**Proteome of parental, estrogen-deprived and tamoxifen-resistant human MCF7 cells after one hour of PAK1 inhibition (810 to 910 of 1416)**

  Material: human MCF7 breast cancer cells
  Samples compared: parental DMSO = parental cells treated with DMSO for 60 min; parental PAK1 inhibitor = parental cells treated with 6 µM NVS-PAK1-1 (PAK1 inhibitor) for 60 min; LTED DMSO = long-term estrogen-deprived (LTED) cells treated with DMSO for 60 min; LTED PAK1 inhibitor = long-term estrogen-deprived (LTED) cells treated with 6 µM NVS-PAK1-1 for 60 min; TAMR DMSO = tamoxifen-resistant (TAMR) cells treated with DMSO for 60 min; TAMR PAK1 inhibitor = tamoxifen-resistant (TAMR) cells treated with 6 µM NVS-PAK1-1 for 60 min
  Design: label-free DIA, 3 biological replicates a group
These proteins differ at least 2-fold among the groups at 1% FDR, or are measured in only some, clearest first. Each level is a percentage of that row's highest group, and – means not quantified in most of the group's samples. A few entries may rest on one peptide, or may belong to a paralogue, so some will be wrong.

RETSAT [Q6NUM9]: parental DMSO = 87, parental PAK1 inhibitor = 83, LTED DMSO = 100, LTED PAK1 inhibitor = 98, TAMR DMSO = 42, TAMR PAK1 inhibitor = 42; NMRK1 [Q9NWW6]: parental DMSO = 100, parental PAK1 inhibitor = 89, LTED DMSO = 70, LTED PAK1 inhibitor = 61, TAMR DMSO = –, TAMR PAK1 inhibitor = 26; CROT [Q9UKG9]: parental DMSO = 44, parental PAK1 inhibitor = 45, LTED DMSO = 100, LTED PAK1 inhibitor = 98, TAMR DMSO = 53, TAMR PAK1 inhibitor = 52; SERPINF1 [P36955]: parental DMSO = 39, parental PAK1 inhibitor = 45, LTED DMSO = 40, LTED PAK1 inhibitor = 38, TAMR DMSO = 78, TAMR PAK1 inhibitor = 100; SMURF2 [Q9HAU4]: parental DMSO = 56, parental PAK1 inhibitor = 52, LTED DMSO = 45, LTED PAK1 inhibitor = 42, TAMR DMSO = 100, TAMR PAK1 inhibitor = 89; MLF2 [Q15773]: parental DMSO = 81, parental PAK1 inhibitor = 75, LTED DMSO = 40, LTED PAK1 inhibitor = 38, TAMR DMSO = 89, TAMR PAK1 inhibitor = 100; PRKAB1 [Q9Y478]: parental DMSO = 47, parental PAK1 inhibitor = 50, LTED DMSO = 98, LTED PAK1 inhibitor = 100, TAMR DMSO = 67, TAMR PAK1 inhibitor = 63; TMX3 [Q96JJ7]: parental DMSO = 88, parental PAK1 inhibitor = 94, LTED DMSO = 48, LTED PAK1 inhibitor = 53, TAMR DMSO = 100, TAMR PAK1 inhibitor = 100; TRIM16 [O95361]: parental DMSO = 48, parental PAK1 inhibitor = 49, LTED DMSO = 100, LTED PAK1 inhibitor = 93, TAMR DMSO = 85, TAMR PAK1 inhibitor = 80.
FNBP1 [Q96RU3]: parental DMSO = 45, parental PAK1 inhibitor = 39, LTED DMSO = 55, LTED PAK1 inhibitor = 58, TAMR DMSO = 83, TAMR PAK1 inhibitor = 100; EVL [Q9UI08]: parental DMSO = 99, parental PAK1 inhibitor = 100, LTED DMSO = 69, LTED PAK1 inhibitor = 60, TAMR DMSO = 29, TAMR PAK1 inhibitor = 34; SYNGR3 [O43761]: parental DMSO = 100, parental PAK1 inhibitor = 92, LTED DMSO = 92, LTED PAK1 inhibitor = 100, TAMR DMSO = 42, TAMR PAK1 inhibitor = 44; FAM241B [Q96D05]: parental DMSO = 40, parental PAK1 inhibitor = 33, LTED DMSO = 94, LTED PAK1 inhibitor = 100, TAMR DMSO = 75, TAMR PAK1 inhibitor = 71; OVCA2 [Q8WZ82]: parental DMSO = 100, parental PAK1 inhibitor = 94, LTED DMSO = 73, LTED PAK1 inhibitor = 71, TAMR DMSO = 50, TAMR PAK1 inhibitor = 52; OSGEPL1 [Q9H4B0]: parental DMSO = 61, parental PAK1 inhibitor = 61, LTED DMSO = 100, LTED PAK1 inhibitor = 97, TAMR DMSO = 40, TAMR PAK1 inhibitor = 44; DENND4A [Q7Z401]: parental DMSO = 34, parental PAK1 inhibitor = 40, LTED DMSO = 71, LTED PAK1 inhibitor = 57, TAMR DMSO = 100, TAMR PAK1 inhibitor = 92; PPP1R18 [Q6NYC8]: parental DMSO = 41, parental PAK1 inhibitor = 41, LTED DMSO = 79, LTED PAK1 inhibitor = 100, TAMR DMSO = 75, TAMR PAK1 inhibitor = 83; MPG [P29372]: parental DMSO = 100, parental PAK1 inhibitor = 98, LTED DMSO = 57, LTED PAK1 inhibitor = 57, TAMR DMSO = 48, TAMR PAK1 inhibitor = 51.
SERPINA3 [P01011]: parental DMSO = 100, parental PAK1 inhibitor = 91, LTED DMSO = 22, LTED PAK1 inhibitor = 22, TAMR DMSO = –, TAMR PAK1 inhibitor = –; SSBP1 [Q04837]: parental DMSO = 86, parental PAK1 inhibitor = 95, LTED DMSO = 46, LTED PAK1 inhibitor = 47, TAMR DMSO = 99, TAMR PAK1 inhibitor = 100; SLC25A30 [Q5SVS4]: parental DMSO = 73, parental PAK1 inhibitor = 68, LTED DMSO = 100, LTED PAK1 inhibitor = 93, TAMR DMSO = 45, TAMR PAK1 inhibitor = 37; CIAPIN1 [Q6FI81]: parental DMSO = 51, parental PAK1 inhibitor = 49, LTED DMSO = 83, LTED PAK1 inhibitor = 88, TAMR DMSO = 92, TAMR PAK1 inhibitor = 100; ARPC1A [Q92747]: parental DMSO = 49, parental PAK1 inhibitor = 48, LTED DMSO = 80, LTED PAK1 inhibitor = 77, TAMR DMSO = 100, TAMR PAK1 inhibitor = 99; EZR [P15311]: parental DMSO = 46, parental PAK1 inhibitor = 43, LTED DMSO = 100, LTED PAK1 inhibitor = 94, TAMR DMSO = 59, TAMR PAK1 inhibitor = 60; HECW2 [Q9P2P5]: parental DMSO = 100, parental PAK1 inhibitor = 96, LTED DMSO = 21, LTED PAK1 inhibitor = 35, TAMR DMSO = –, TAMR PAK1 inhibitor = 18; SPDEF [O95238]: parental DMSO = 74, parental PAK1 inhibitor = 72, LTED DMSO = 44, LTED PAK1 inhibitor = 44, TAMR DMSO = 100, TAMR PAK1 inhibitor = 99; NDUFA2 [O43678]: parental DMSO = 85, parental PAK1 inhibitor = 83, LTED DMSO = 46, LTED PAK1 inhibitor = 51, TAMR DMSO = 81, TAMR PAK1 inhibitor = 100.
WLS [Q5T9L3]: parental DMSO = 37, parental PAK1 inhibitor = 47, LTED DMSO = 62, LTED PAK1 inhibitor = 63, TAMR DMSO = 100, TAMR PAK1 inhibitor = 95; POLD3 [Q15054]: parental DMSO = 100, parental PAK1 inhibitor = 93, LTED DMSO = 48, LTED PAK1 inhibitor = 48, TAMR DMSO = 93, TAMR PAK1 inhibitor = 84; GPC1 [P35052]: parental DMSO = 55, parental PAK1 inhibitor = 61, LTED DMSO = 100, LTED PAK1 inhibitor = 99, TAMR DMSO = 47, TAMR PAK1 inhibitor = 42; HJURP [Q8NCD3]: parental DMSO = 65, parental PAK1 inhibitor = 43, LTED DMSO = 99, LTED PAK1 inhibitor = 100, TAMR DMSO = 60, TAMR PAK1 inhibitor = 73; ZMYM2 [Q9UBW7]: parental DMSO = 89, parental PAK1 inhibitor = 87, LTED DMSO = 52, LTED PAK1 inhibitor = 50, TAMR DMSO = 100, TAMR PAK1 inhibitor = 98; CHMP2A [O43633]: parental DMSO = 94, parental PAK1 inhibitor = 100, LTED DMSO = 82, LTED PAK1 inhibitor = 83, TAMR DMSO = 48, TAMR PAK1 inhibitor = 47; MACROH2A1 [O75367]: parental DMSO = 100, parental PAK1 inhibitor = 83, LTED DMSO = 35, LTED PAK1 inhibitor = 32, TAMR DMSO = 58, TAMR PAK1 inhibitor = 53; TOR1B [O14657]: parental DMSO = 48, parental PAK1 inhibitor = 51, LTED DMSO = 96, LTED PAK1 inhibitor = 100, TAMR DMSO = 89, TAMR PAK1 inhibitor = 77; PAXX [Q9BUH6]: parental DMSO = 77, parental PAK1 inhibitor = 76, LTED DMSO = 90, LTED PAK1 inhibitor = 100, TAMR DMSO = 46, TAMR PAK1 inhibitor = 49.
PLCH1 [Q4KWH8]: parental DMSO = 48, parental PAK1 inhibitor = 46, LTED DMSO = 72, LTED PAK1 inhibitor = 77, TAMR DMSO = 100, TAMR PAK1 inhibitor = 98; SEPSECS [Q9HD40]: parental DMSO = 38, parental PAK1 inhibitor = 39, LTED DMSO = 100, LTED PAK1 inhibitor = 89, TAMR DMSO = 51, TAMR PAK1 inhibitor = 54; MRFAP1L2 [B2RBV5]: parental DMSO = 38, parental PAK1 inhibitor = 44, LTED DMSO = 92, LTED PAK1 inhibitor = 100, TAMR DMSO = 67, TAMR PAK1 inhibitor = 69; CNTN1 [Q12860]: parental DMSO = 28, parental PAK1 inhibitor = 46, LTED DMSO = 49, LTED PAK1 inhibitor = 34, TAMR DMSO = 84, TAMR PAK1 inhibitor = 100; ELOVL6 [Q9H5J4]: parental DMSO = 29, parental PAK1 inhibitor = 33, LTED DMSO = 95, LTED PAK1 inhibitor = 100, TAMR DMSO = 39, TAMR PAK1 inhibitor = 32; USP28 [Q96RU2]: parental DMSO = 100, parental PAK1 inhibitor = 98, LTED DMSO = 48, LTED PAK1 inhibitor = 42, TAMR DMSO = 64, TAMR PAK1 inhibitor = 63; RAB11A [P62491]: parental DMSO = 38, parental PAK1 inhibitor = 28, LTED DMSO = 100, LTED PAK1 inhibitor = 84, TAMR DMSO = 47, TAMR PAK1 inhibitor = 27; GAS2L1 [Q99501]: parental DMSO = 44, parental PAK1 inhibitor = 50, LTED DMSO = 100, LTED PAK1 inhibitor = 98, TAMR DMSO = 91, TAMR PAK1 inhibitor = 86; TBX2 [Q13207]: parental DMSO = 68, parental PAK1 inhibitor = 62, LTED DMSO = 100, LTED PAK1 inhibitor = 95, TAMR DMSO = 39, TAMR PAK1 inhibitor = 35.
HABP2 [Q14520]: parental DMSO = 57, parental PAK1 inhibitor = 47, LTED DMSO = –, LTED PAK1 inhibitor = –, TAMR DMSO = 88, TAMR PAK1 inhibitor = 100; UTP15 [Q8TED0]: parental DMSO = 88, parental PAK1 inhibitor = 100, LTED DMSO = 46, LTED PAK1 inhibitor = 50, TAMR DMSO = 64, TAMR PAK1 inhibitor = 62; TRIM4 [Q9C037]: parental DMSO = 59, parental PAK1 inhibitor = 65, LTED DMSO = 97, LTED PAK1 inhibitor = 100, TAMR DMSO = 39, TAMR PAK1 inhibitor = 39; RABL2A/RABL2B [Q9UBK7]: parental DMSO = 68, parental PAK1 inhibitor = 73, LTED DMSO = 100, LTED PAK1 inhibitor = 88, TAMR DMSO = 46, TAMR PAK1 inhibitor = 38; RBCK1 [Q9BYM8]: parental DMSO = 72, parental PAK1 inhibitor = 74, LTED DMSO = 100, LTED PAK1 inhibitor = 96, TAMR DMSO = 44, TAMR PAK1 inhibitor = 49; PCDH9 [Q9HC56]: parental DMSO = 30, parental PAK1 inhibitor = 40, LTED DMSO = 100, LTED PAK1 inhibitor = 98, TAMR DMSO = –, TAMR PAK1 inhibitor = –; TMEM184A [Q6ZMB5]: parental DMSO = 100, parental PAK1 inhibitor = 87, LTED DMSO = 75, LTED PAK1 inhibitor = 72, TAMR DMSO = 47, TAMR PAK1 inhibitor = 44; CHML [P26374]: parental DMSO = 45, parental PAK1 inhibitor = 39, LTED DMSO = 94, LTED PAK1 inhibitor = 100, TAMR DMSO = 74, TAMR PAK1 inhibitor = 71; ANXA11 [P50995]: parental DMSO = 81, parental PAK1 inhibitor = 83, LTED DMSO = 82, LTED PAK1 inhibitor = 100, TAMR DMSO = 53, TAMR PAK1 inhibitor = 48.
ENTPD2 [Q9Y5L3]: parental DMSO = 100, parental PAK1 inhibitor = 89, LTED DMSO = 69, LTED PAK1 inhibitor = 68, TAMR DMSO = 36, TAMR PAK1 inhibitor = 38; CPEB4 [Q17RY0]: parental DMSO = 38, parental PAK1 inhibitor = 39, LTED DMSO = 100, LTED PAK1 inhibitor = 96, TAMR DMSO = 60, TAMR PAK1 inhibitor = 65; FNDC3A [Q9Y2H6]: parental DMSO = 100, parental PAK1 inhibitor = 88, LTED DMSO = 53, LTED PAK1 inhibitor = 65, TAMR DMSO = 40, TAMR PAK1 inhibitor = 48; DPH1 [Q9BZG8]: parental DMSO = 85, parental PAK1 inhibitor = 84, LTED DMSO = 47, LTED PAK1 inhibitor = 54, TAMR DMSO = 99, TAMR PAK1 inhibitor = 100; BACE2 [Q9Y5Z0]: parental DMSO = 52, parental PAK1 inhibitor = 40, LTED DMSO = –, LTED PAK1 inhibitor = –, TAMR DMSO = 95, TAMR PAK1 inhibitor = 100; ATP11A [P98196]: parental DMSO = 79, parental PAK1 inhibitor = 86, LTED DMSO = 89, LTED PAK1 inhibitor = 100, TAMR DMSO = 44, TAMR PAK1 inhibitor = 35; COL1A1 [P02452]: parental DMSO = 40, parental PAK1 inhibitor = 46, LTED DMSO = 46, LTED PAK1 inhibitor = 44, TAMR DMSO = 76, TAMR PAK1 inhibitor = 100; MBOAT1 [Q6ZNC8]: parental DMSO = 26, parental PAK1 inhibitor = 29, LTED DMSO = –, LTED PAK1 inhibitor = –, TAMR DMSO = 77, TAMR PAK1 inhibitor = 100; GSTK1 [Q9Y2Q3]: parental DMSO = 100, parental PAK1 inhibitor = 97, LTED DMSO = 83, LTED PAK1 inhibitor = 82, TAMR DMSO = 50, TAMR PAK1 inhibitor = 48.
F9 [P00740]: parental DMSO = 25, parental PAK1 inhibitor = 25, LTED DMSO = 38, LTED PAK1 inhibitor = 31, TAMR DMSO = 83, TAMR PAK1 inhibitor = 100; PGPEP1 [Q9NXJ5]: parental DMSO = 32, parental PAK1 inhibitor = 35, LTED DMSO = 100, LTED PAK1 inhibitor = 99, TAMR DMSO = 54, TAMR PAK1 inhibitor = 57; AFM [P43652]: parental DMSO = 29, parental PAK1 inhibitor = 29, LTED DMSO = 34, LTED PAK1 inhibitor = 28, TAMR DMSO = 81, TAMR PAK1 inhibitor = 100; H4C1 [P62805]: parental DMSO = 100, parental PAK1 inhibitor = 82, LTED DMSO = 29, LTED PAK1 inhibitor = 30, TAMR DMSO = 43, TAMR PAK1 inhibitor = 37; SERPINA10 [Q9UK55]: parental DMSO = 37, parental PAK1 inhibitor = 57, LTED DMSO = 39, LTED PAK1 inhibitor = 36, TAMR DMSO = 73, TAMR PAK1 inhibitor = 100; PRKCE [Q02156]: parental DMSO = 100, parental PAK1 inhibitor = 93, LTED DMSO = 64, LTED PAK1 inhibitor = 60, TAMR DMSO = 44, TAMR PAK1 inhibitor = 34; DYNC2I1 [Q8WVS4]: parental DMSO = 89, parental PAK1 inhibitor = 100, LTED DMSO = –, LTED PAK1 inhibitor = 34, TAMR DMSO = 85, TAMR PAK1 inhibitor = 100; KDM1B [Q8NB78]: parental DMSO = 93, parental PAK1 inhibitor = 91, LTED DMSO = 46, LTED PAK1 inhibitor = 45, TAMR DMSO = 100, TAMR PAK1 inhibitor = 91; SULF2 [Q8IWU5]: parental DMSO = 100, parental PAK1 inhibitor = 93, LTED DMSO = 57, LTED PAK1 inhibitor = 56, TAMR DMSO = 40, TAMR PAK1 inhibitor = 40.
PUSL1 [Q8N0Z8]: parental DMSO = 41, parental PAK1 inhibitor = 43, LTED DMSO = 96, LTED PAK1 inhibitor = 100, TAMR DMSO = 38, TAMR PAK1 inhibitor = 38; MSANTD7 [A0A1W2PQ72]: parental DMSO = 100, parental PAK1 inhibitor = 100, LTED DMSO = 35, LTED PAK1 inhibitor = 40, TAMR DMSO = 86, TAMR PAK1 inhibitor = 93; EXOG [Q9Y2C4]: parental DMSO = 48, parental PAK1 inhibitor = 53, LTED DMSO = 100, LTED PAK1 inhibitor = 99, TAMR DMSO = 43, TAMR PAK1 inhibitor = 37; UXT [Q9UBK9]: parental DMSO = 93, parental PAK1 inhibitor = 100, LTED DMSO = 45, LTED PAK1 inhibitor = 47, TAMR DMSO = 49, TAMR PAK1 inhibitor = 52; CHST14 [Q8NCH0]: parental DMSO = 60, parental PAK1 inhibitor = 61, LTED DMSO = 46, LTED PAK1 inhibitor = 48, TAMR DMSO = 100, TAMR PAK1 inhibitor = 94; FHL3 [Q13643]: parental DMSO = 100, parental PAK1 inhibitor = 93, LTED DMSO = –, LTED PAK1 inhibitor = 25, TAMR DMSO = –, TAMR PAK1 inhibitor = –; IKBIP [Q70UQ0]: parental DMSO = 90, parental PAK1 inhibitor = 100, LTED DMSO = 42, LTED PAK1 inhibitor = 47, TAMR DMSO = 50, TAMR PAK1 inhibitor = 52; KIF1A [Q12756]: parental DMSO = 37, parental PAK1 inhibitor = –, LTED DMSO = 96, LTED PAK1 inhibitor = 100, TAMR DMSO = 45, TAMR PAK1 inhibitor = 49; PNPLA2 [Q96AD5]: parental DMSO = 56, parental PAK1 inhibitor = 54, LTED DMSO = 89, LTED PAK1 inhibitor = 100, TAMR DMSO = 39, TAMR PAK1 inhibitor = 37.
CLEC3B [P05452]: parental DMSO = 38, parental PAK1 inhibitor = 43, LTED DMSO = 58, LTED PAK1 inhibitor = 56, TAMR DMSO = 76, TAMR PAK1 inhibitor = 100; WDR41 [Q9HAD4]: parental DMSO = 93, parental PAK1 inhibitor = 100, LTED DMSO = 46, LTED PAK1 inhibitor = 44, TAMR DMSO = 57, TAMR PAK1 inhibitor = 56; MFGE8 [Q08431]: parental DMSO = 97, parental PAK1 inhibitor = 100, LTED DMSO = –, LTED PAK1 inhibitor = 28, TAMR DMSO = –, TAMR PAK1 inhibitor = 35; NAB2 [Q15742]: parental DMSO = 100, parental PAK1 inhibitor = 97, LTED DMSO = 52, LTED PAK1 inhibitor = 50, TAMR DMSO = 46, TAMR PAK1 inhibitor = 46; ARSA [P15289]: parental DMSO = 51, parental PAK1 inhibitor = 48, LTED DMSO = 46, LTED PAK1 inhibitor = 100, TAMR DMSO = –, TAMR PAK1 inhibitor = 19; TMEM230 [Q96A57]: parental DMSO = 33, parental PAK1 inhibitor = 43, LTED DMSO = 95, LTED PAK1 inhibitor = 100, TAMR DMSO = 66, TAMR PAK1 inhibitor = 76; TMEM41A [Q96HV5]: parental DMSO = 51, parental PAK1 inhibitor = 49, LTED DMSO = 70, LTED PAK1 inhibitor = 77, TAMR DMSO = 100, TAMR PAK1 inhibitor = 93; SDC4 [P31431]: parental DMSO = 98, parental PAK1 inhibitor = 100, LTED DMSO = 37, LTED PAK1 inhibitor = 43, TAMR DMSO = 50, TAMR PAK1 inhibitor = 57; HPF1 [Q9NWY4]: parental DMSO = 93, parental PAK1 inhibitor = 100, LTED DMSO = 50, LTED PAK1 inhibitor = 45, TAMR DMSO = 81, TAMR PAK1 inhibitor = 84.
MAZ [P56270]: parental DMSO = 51, parental PAK1 inhibitor = 47, LTED DMSO = 100, LTED PAK1 inhibitor = 97, TAMR DMSO = 43, TAMR PAK1 inhibitor = 43; EPHX2 [P34913]: parental DMSO = 90, parental PAK1 inhibitor = 100, LTED DMSO = 49, LTED PAK1 inhibitor = 30, TAMR DMSO = 55, TAMR PAK1 inhibitor = –; PHF14 [O94880]: parental DMSO = 62, parental PAK1 inhibitor = 69, LTED DMSO = 100, LTED PAK1 inhibitor = 100, TAMR DMSO = 44, TAMR PAK1 inhibitor = 48; MASP1 [P48740]: parental DMSO = 32, parental PAK1 inhibitor = 45, LTED DMSO = 39, LTED PAK1 inhibitor = 36, TAMR DMSO = 60, TAMR PAK1 inhibitor = 100; NHERF1 [O14745]: parental DMSO = 98, parental PAK1 inhibitor = 100, LTED DMSO = 59, LTED PAK1 inhibitor = 61, TAMR DMSO = 48, TAMR PAK1 inhibitor = 48; NR2C2AP [Q86WQ0]: parental DMSO = 97, parental PAK1 inhibitor = 100, LTED DMSO = 50, LTED PAK1 inhibitor = 49, TAMR DMSO = 80, TAMR PAK1 inhibitor = 92; DNAJC15 [Q9Y5T4]: parental DMSO = 71, parental PAK1 inhibitor = 70, LTED DMSO = 48, LTED PAK1 inhibitor = 41, TAMR DMSO = 85, TAMR PAK1 inhibitor = 100; GGPS1 [O95749]: parental DMSO = 73, parental PAK1 inhibitor = 78, LTED DMSO = 88, LTED PAK1 inhibitor = 100, TAMR DMSO = 45, TAMR PAK1 inhibitor = 49; ITPKC [Q96DU7]: parental DMSO = 45, parental PAK1 inhibitor = 54, LTED DMSO = 99, LTED PAK1 inhibitor = 100, TAMR DMSO = 55, TAMR PAK1 inhibitor = 46.
HPGD [P15428]: parental DMSO = 99, parental PAK1 inhibitor = 100, LTED DMSO = –, LTED PAK1 inhibitor = –, TAMR DMSO = 25, TAMR PAK1 inhibitor = 38; SLC16A7 [O60669]: parental DMSO = 42, parental PAK1 inhibitor = 35, LTED DMSO = 93, LTED PAK1 inhibitor = 100, TAMR DMSO = 72, TAMR PAK1 inhibitor = 63.